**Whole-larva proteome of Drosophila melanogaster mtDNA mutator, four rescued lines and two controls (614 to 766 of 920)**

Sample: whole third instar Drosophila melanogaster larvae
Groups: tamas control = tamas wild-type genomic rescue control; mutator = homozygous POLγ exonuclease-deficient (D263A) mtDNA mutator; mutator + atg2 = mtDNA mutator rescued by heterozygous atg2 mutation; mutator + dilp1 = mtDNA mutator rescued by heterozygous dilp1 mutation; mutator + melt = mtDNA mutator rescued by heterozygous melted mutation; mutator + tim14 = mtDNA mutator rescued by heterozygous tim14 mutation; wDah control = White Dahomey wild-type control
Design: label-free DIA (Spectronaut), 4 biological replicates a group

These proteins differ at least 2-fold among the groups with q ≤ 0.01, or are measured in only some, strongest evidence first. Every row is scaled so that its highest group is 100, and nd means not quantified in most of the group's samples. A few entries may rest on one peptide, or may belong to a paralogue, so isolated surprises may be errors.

| gene | protein name | tamas control | mutator | mutator + atg2 | mutator + dilp1 | mutator + melt | mutator + tim14 | wDah control |
| --- | --- | --- | --- | --- | --- | --- | --- | --- |
| His2Av | Histone H2A.v | 76 | 72 | 86 | 63 | 42 | 72 | 100 |
| Dmel\CG5793 | oxaloacetate tautomerase | 100 | 56 | 50 | 56 | 74 | 45 | 82 |
| CG11889 | Uncharacterized protein, isoform A | 29 | 54 | 80 | 34 | 100 | 48 | 56 |
| Gldc | Glycine cleavage system P protein | 100 | 61 | 63 | 61 | 65 | 49 | 92 |
| Hn | Protein henna | 100 | 77 | 63 | 56 | 62 | 49 | 73 |
| Jon25Bii | Jonah 25Bii, isoform A | 33 | 42 | 40 | 95 | 100 | 98 | 79 |
| l(2)k04810 | lysozyme | 73 | 100 | 73 | 66 | 30 | 75 | 71 |
| Jon66Ci | trypsin | 35 | 45 | 79 | 100 | 69 | 88 | 32 |
| Dmel\CG11679 | GM02445p | 59 | 72 | 100 | 84 | 98 | 89 | 42 |
| mRpL11 | Large ribosomal subunit protein uL11m | 75 | 30 | 57 | 83 | 100 | 54 | 52 |
| CG16917 | RE10350p | 64 | 74 | 60 | 42 | 35 | 57 | 100 |
| Snoo | Sno oncogene, isoform B | 56 | 78 | 100 | 88 | 92 | 67 | 45 |
| nw | Narrow, isoform E | 53 | 100 | 49 | 45 | 34 | 37 | 52 |
| SpdS | Spermidine synthase, isoform A | 100 | 59 | 51 | 50 | 80 | 52 | 61 |
| Dmel\CG4563 | RE01528p | 53 | 38 | 55 | 71 | 100 | 92 | 68 |
| Cyp4d20 | Probable cytochrome P450 4d20 | 34 | 72 | 94 | 100 | 78 | 32 | 76 |
| CG31554 | Uncharacterized protein, isoform G | 39 | 87 | 100 | 90 | 47 | 67 | 40 |
| bol | Protein boule | 51 | 46 | 54 | 55 | 100 | 70 | 56 |
| Dmel\CG2663 | Uncharacterized protein, isoform A | 57 | 32 | 38 | 60 | 100 | 49 | 39 |
| Ugt317A1 | RE07815p | 42 | 51 | 58 | 62 | 58 | 61 | 100 |
| Ifrd1 | Interferon-related developmental regulator 1 | 65 | 100 | 96 | 71 | 37 | 73 | 68 |
| mRpL9 | Large ribosomal subunit protein bL9m | 81 | 36 | 63 | 59 | 100 | 55 | 49 |
| Dmel\CG15653 | FI16623p1 | 47 | 93 | 99 | 100 | 75 | 80 | 55 |
| Not3 | CCR4-NOT transcription complex subunit 3 | 80 | 93 | 75 | 64 | 48 | 64 | 100 |
| CHKov2 | CHK domain ov2 | 51 | 100 | 53 | 49 | 44 | 58 | 41 |
| Dmel\CG13722 | Uncharacterized protein | 46 | 84 | 40 | 100 | 57 | 81 | 39 |
| Eglp2 | Entomoglyceroporin 2, isoform C | 100 | nd | 48 | nd | 32 | 31 | 72 |
| Akh | Adipokinetic hormone | 44 | 100 | 49 | 51 | 46 | 57 | 30 |
| Dmel\CG8562 | FI02848p | 59 | 32 | 48 | 57 | 100 | 66 | 34 |
| Vps15 | Vacuolar protein sorting 15, isoform C | 91 | 79 | 100 | 40 | 79 | 46 | 86 |
| Acsx1R | Acyl-CoA synthetase X1 R | 53 | 50 | 73 | 90 | 100 | 70 | 41 |
| mRpL35 | Large ribosomal subunit protein bL35m | 78 | 46 | 66 | 75 | 100 | 57 | 40 |
| wbl | Protein windbeutel | 100 | 59 | 46 | 46 | 77 | 50 | 79 |
| Dmel\CG15423 | GEO10314p1 | 45 | 81 | 78 | 100 | 85 | 98 | 68 |
| Mec2 | Mec2 | 47 | 51 | 48 | 77 | 100 | 69 | 56 |
| CG9332 | Glyoxylate reductase/hydroxypyruvate reductase | 41 | 58 | 58 | 62 | 100 | 66 | 46 |
| Alp4 | Alkaline phosphatase 4 | 71 | 89 | 65 | 100 | 96 | 100 | 39 |
| Dmel\CG31198 | Aminopeptidase | 48 | 51 | 53 | 72 | 100 | 77 | 45 |
| Dmel\CG1143 | Uncharacterized protein, isoform A | 95 | 47 | 57 | 60 | 100 | 60 | 74 |
| CG5584 | MIP05773p | 100 | 64 | 67 | 50 | 43 | 54 | 93 |
| Dmel\CG16953 | GH12359p | 76 | 100 | 62 | 81 | 36 | 74 | 67 |
| Dmel\CG1208 | GH09052p | 56 | 51 | 79 | 100 | 79 | 39 | 31 |
| Pde1c | Dual specificity calcium/calmodulin-dependent 3',5'-cyclic nucleotide phosphodiesterase 1 | 70 | 31 | 48 | 97 | 100 | 75 | 42 |
| Dmel\CG32195 | Uncharacterized protein, isoform A | 50 | 77 | 100 | 87 | 98 | 81 | 43 |
| Dmel\CG8586 | Phenoloxidase-activating factor 2 | 92 | 76 | 52 | 46 | 35 | 49 | 100 |
| parvin | GH23568p | 70 | 100 | 94 | 76 | 45 | 84 | 84 |
| Cyp6a13 | Probable cytochrome P450 6a13 | 96 | 51 | 65 | 57 | 45 | 63 | 100 |
| CaMKI | Calcium/calmodulin-dependent protein kinase type 1 | 89 | 82 | 76 | 63 | 48 | 62 | 100 |
| meep | Meep | 100 | 32 | 52 | 41 | 43 | 37 | 53 |
| Dmel\CG13117 | GEO07195p1 | 39 | 100 | 53 | 55 | 44 | 55 | 40 |
| Dmel\CG17549 | Uncharacterized protein, isoform B | 50 | 63 | 69 | 71 | 38 | 100 | 62 |
| rho-4 | Rhomboid-4 | 89 | 45 | 100 | 82 | 45 | 51 | 72 |
| EbpIII | Ejaculatory bulb-specific protein 3 | 62 | 100 | 72 | 77 | 99 | 74 | 43 |
| Dmel\CG5087 | Ubiquitin-protein ligase E3B | 47 | 77 | 92 | 100 | 71 | 74 | 37 |
| PKD | Serine/threonine-protein kinase | 82 | 72 | 100 | 90 | 39 | 80 | 89 |
| Dmel\CG10898 | LD28119p | 75 | 81 | 48 | 44 | 47 | 49 | 100 |
| Cht10 | Probable chitinase 10 | 73 | 100 | 55 | 37 | 43 | 50 | 67 |
| cib | Ciboulot, isoform A | 68 | 100 | 63 | 60 | 43 | 63 | 63 |
| Mdr50 | ABC-type xenobiotic transporter | 40 | 41 | 64 | 76 | 100 | 79 | 43 |
| Dmel\CG45089 | Uncharacterized protein, isoform A | 63 | 72 | 100 | 82 | 49 | 99 | 61 |
| AnxB10 | Annexin B10 | 74 | 100 | 65 | 66 | 46 | 62 | 75 |
| Atg9 | Autophagy-related protein 9 | 77 | 100 | 79 | 77 | 43 | 74 | 83 |
| LD30049 | LD30049p | 45 | 61 | 100 | 94 | 84 | 84 | 50 |
| Srr | L-serine deaminase | 43 | 93 | 67 | 90 | 100 | 85 | 37 |
| Ccdc6 | LD23434p | 79 | 100 | 65 | 41 | 86 | 39 | 92 |
| GstD5 | Glutathione S-transferase D5 | 57 | 47 | 61 | 100 | 83 | 85 | 45 |
| Dmel\CG4259 | SD22430p | 32 | 100 | 69 | 67 | 56 | 53 | 33 |
| Desat1 | Desaturase 1, isoform A | 34 | 73 | 82 | 80 | 100 | 68 | 47 |
| Gart | Trifunctional purine biosynthetic protein adenosine-3 | 73 | 100 | 59 | 45 | 55 | 45 | 91 |
| Hacd1 | Very-long-chain (3R)-3-hydroxyacyl-CoA dehydratase | 55 | 58 | 91 | 73 | 100 | 64 | 40 |
| Dmel\CG6310 | AT03632p | 47 | 100 | 65 | 64 | 62 | 44 | 61 |
| mRpL20 | Large ribosomal subunit protein bL20m | 87 | 49 | 75 | 76 | 100 | 58 | 69 |
| Cyp4ad1 | Probable cytochrome P450 4ad1 | 46 | 79 | 87 | 90 | 86 | 100 | 55 |
| Frl | Formin-like protein | 34 | 100 | 89 | 77 | 39 | 63 | 55 |
| Dmel\CG3841 | Carboxylic ester hydrolase | 63 | 37 | 82 | 94 | 76 | 100 | 53 |
| Cyp6g1 | Cytochrome P450 6g1 | 100 | 48 | 62 | 63 | 91 | 60 | 84 |
| Dmel\CG10472 | RE65433p | 55 | 55 | 60 | 77 | 100 | 77 | 40 |
| Dmel\CG9799 | LD47749p | 71 | 45 | 60 | 52 | 100 | 66 | 37 |
| Dif | Dorsal-related immunity factor Dif | 50 | 100 | 60 | 84 | 95 | 77 | 38 |
| cg13227 | Uncharacterized protein | 50 | 56 | 71 | 100 | 74 | 91 | 40 |
| Spn28Dc | Serine protease inhibitor 28Dc | 61 | 100 | 67 | 63 | 43 | 66 | 72 |
| CG6183 | GH09427p | 100 | 37 | 56 | 62 | 92 | 65 | 33 |
| tok | Protein tolkin | 98 | 89 | 100 | 75 | 37 | 93 | 96 |
| Vha100-4 | V-type proton ATPase subunit a | 60 | 41 | 78 | 81 | 72 | 100 | 65 |
| Agpat2 | 1-acyl-sn-glycerol-3-phosphate acyltransferase | 48 | 91 | 89 | 72 | 100 | 64 | 47 |
| ACSL1 | Long-chain-fatty-acid--CoA ligase | 84 | 92 | 84 | 68 | 47 | 74 | 100 |
| Jon65Aiii | GH01508p | 40 | 100 | 86 | 82 | 57 | 81 | 49 |
| Tsp42Ei | Tetraspanin | 52 | 100 | 60 | 49 | 33 | 63 | 93 |
| 38C.55 | Lysosomal Pro-X carboxypeptidase | 59 | 100 | 60 | 58 | 48 | 59 | 56 |
| PGRP-SB1 | Peptidoglycan-recognition protein SB1 | 32 | 57 | 57 | 89 | 43 | 100 | 85 |
| SPH97 | Phenoloxidase-activating factor 2 | nd | 83 | 59 | 60 | 35 | 69 | 100 |
| Brms1 | BRMS1 transcriptional repressor | 83 | 76 | 90 | 76 | 46 | 68 | 100 |
| Dmel\CG14275 | GEO08095p1 | 42 | 74 | 65 | 100 | 94 | 94 | 56 |
| dnd | ADP-ribosylation factor-like protein 3 | 45 | 59 | 96 | 59 | 41 | 100 | 57 |
| Sap-r | BcDNA.GH08312 | 100 | 83 | 58 | 50 | 41 | 60 | 96 |
| Asap | ArfGAP with SH3 domain, ANK repeat and PH domain-containing protein | 71 | 95 | 100 | 91 | 45 | 79 | 64 |
| Ugp | UTP--glucose-1-phosphate uridylyltransferase | 64 | 37 | 100 | 43 | 34 | 45 | 86 |
| CG13284-RB | MIP22165p | 49 | 74 | 71 | 76 | 55 | 100 | 67 |
| Dmel\CG5958 | MIP26555p1 | 86 | 51 | 70 | 59 | 75 | 49 | 100 |
| Ae2 | Anion exchange protein | 43 | 54 | 89 | 98 | 71 | 100 | 71 |
| FBgn 32261 | Large ribosomal subunit protein mL62 | 76 | 48 | 64 | 69 | 100 | 69 | 64 |
| Dmel\CG14130 | IP06473p | 59 | 60 | 86 | 97 | 82 | 100 | 49 |
| Dmel\CG15908 | Synaptic plasticity regulator PANTS | 61 | 52 | 63 | 77 | 100 | 77 | 41 |
| Ltn1 | E3 ubiquitin-protein ligase listerin | 76 | 81 | 100 | 61 | 48 | 62 | 98 |
| mRpL34 | Large ribosomal subunit protein bL34m | 40 | 41 | 100 | 85 | 96 | 100 | 34 |
| Dscam1 | Down syndrome cell adhesion molecule 1, isoform AR | 59 | 100 | 42 | 42 | 55 | 51 | 59 |
| Cnot4 | CCR4-NOT transcription complex subunit 4 | 100 | 62 | 64 | 68 | 79 | 40 | 99 |
| Csp | DnaJ homolog subfamily C member 5 homolog | 39 | 67 | 94 | 100 | 66 | 80 | 40 |
| mRpS34 | Mitochondrial ribosomal protein S34 | 76 | 46 | 61 | 66 | 100 | 63 | 65 |
| CG2909 | ADP-ribosylarginine hydrolase CG2909 | 42 | 100 | 56 | 67 | 47 | 51 | 44 |
| Cpr49Ad | Cuticular protein 49Ad | 37 | 37 | 50 | 66 | 62 | 100 | 44 |
| EMC8-9 | ER membrane protein complex subunit 8/9 homolog | 80 | 55 | 66 | 76 | 100 | 67 | 49 |
| Adgf-D | Adenosine deaminase | 100 | 84 | 77 | 63 | 45 | 57 | 88 |
| Dmel\CG15387 | Protein C10 | 91 | 68 | 53 | 46 | 54 | 47 | 100 |
| Dmel\CG6299 | RH52220p | 42 | 60 | 69 | 69 | 66 | 100 | 68 |
| Idgf6 | Imaginal disk growth factor 6 | 77 | 87 | 66 | 60 | 50 | 66 | 100 |
| Pgk | Phosphoglycerate kinase | 78 | 64 | 70 | 52 | 50 | 56 | 100 |
| Hpd | 4-hydroxyphenylpyruvate dioxygenase | 71 | 47 | 61 | 87 | 100 | 63 | 50 |
| cg17026 | Inositol-1-monophosphatase | 86 | 55 | 76 | 41 | 56 | 37 | 100 |
| BcDNA:RE21592 | Uncharacterized protein | 52 | 68 | 41 | 92 | 65 | 100 | 41 |
| D2hgdh | D-2-hydroxyglutarate dehydrogenase, mitochondrial | 58 | 82 | 81 | 97 | 75 | 100 | 49 |
| Acbp3 | Acyl-CoA binding protein 3, isoform A | 60 | 45 | 73 | 100 | 70 | 86 | 92 |
| Ppdh | Carbonyl reductase, isoform A | 79 | 50 | 73 | 67 | 100 | 57 | 57 |
| Eaat1 | Amino acid transporter | 56 | 100 | 66 | 58 | 48 | 76 | 70 |
| phtm | Cytochrome P450 306a1 | 68 | 38 | 44 | 35 | 35 | 45 | 100 |
| Jupiter | Microtubule-associated protein Jupiter | 72 | 100 | 49 | 46 | 46 | 48 | 61 |
| Dmel\CG31809 | Uncharacterized protein, isoform B | 40 | 72 | 91 | 94 | 100 | 69 | 53 |
| Sph242 | Phenoloxidase-activating factor 2 | 42 | 75 | 63 | 64 | 48 | 84 | 100 |
| HemK1 | peptide chain release factor N(5)-glutamine methyltransferase | 49 | 62 | 94 | 100 | 96 | 71 | 36 |
| Lrpprc2 | EG:BACN32G11.3 protein | 60 | 71 | 83 | 83 | 100 | 81 | 47 |
| Dmel\CG34026 | GEO11136p1 | 50 | 51 | 81 | 92 | 40 | 100 | 64 |
| slpr | Mitogen-activated protein kinase kinase kinase | 62 | 72 | 74 | 47 | 37 | 73 | 100 |
| Irp-1B | Cytoplasmic aconitate hydratase | 66 | 80 | 79 | 89 | 100 | 74 | 50 |
| sle | Protein slender lobes | 51 | 100 | 70 | 68 | 43 | 51 | 67 |
| caps | Capricious, isoform E | 36 | 93 | 91 | 67 | 89 | 100 | nd |
| Hex-C | Phosphotransferase | 96 | 47 | 64 | 72 | 100 | 60 | 69 |
| P5cr-2 | Pyrroline-5-carboxylate reductase | 55 | 94 | 100 | 68 | 46 | 94 | 79 |
| Dmel\CG17477 | Peptidase S1 domain-containing protein | 37 | 36 | 79 | 82 | 78 | 100 | 59 |
| Dmel\CG10375 | IP06021p | 78 | 96 | 100 | 71 | 45 | 56 | 90 |
| EMC5 | Membrane magnesium transporter | 62 | 38 | 100 | 60 | 60 | 64 | 49 |
| CG8907-RB | FI19927p1 | 53 | 44 | 59 | 76 | 95 | 100 | 41 |
| CDase | Neutral ceramidase | 48 | 42 | 53 | 82 | 89 | 100 | 55 |
| Ugt305A1 | UDP-glycosyltransferase family 305 member A1, isoform A | 43 | 51 | 77 | 100 | 71 | 88 | 48 |
| PhKgamma | phosphorylase kinase | 82 | 68 | 64 | 73 | 48 | 69 | 100 |
| mRpL40 | Large ribosomal subunit protein mL40 | 91 | 50 | 69 | 79 | 100 | 68 | 79 |
| ogre | Innexin inx1 | 85 | 97 | 77 | 64 | 50 | 65 | 100 |
| Dmel\CG5131 | Mitochondrial inner membrane protease ATP23 | 43 | 47 | 79 | 75 | 100 | 63 | 53 |
| Dmel\CG33966 | CRAL-TRIO domain-containing protein | 48 | 56 | 67 | 78 | 99 | 100 | 47 |
| Ttc19 | Tetratricopeptide repeat protein 19 homolog, mitochondrial | 50 | 59 | 79 | 86 | 69 | 100 | 50 |
| He | Hemese, isoform B | 59 | 100 | 51 | 53 | 38 | 61 | 55 |
| Abcd1 | ATP-binding cassette sub-family D member 1 | 59 | 77 | 84 | 73 | 100 | 95 | 38 |
| mRpS6 | Small ribosomal subunit protein bS6m | 65 | 38 | 62 | 53 | 100 | 40 | 42 |
| RpS15Ab | Small ribosomal subunit protein uS8B | 65 | 100 | 69 | 70 | 46 | 75 | 85 |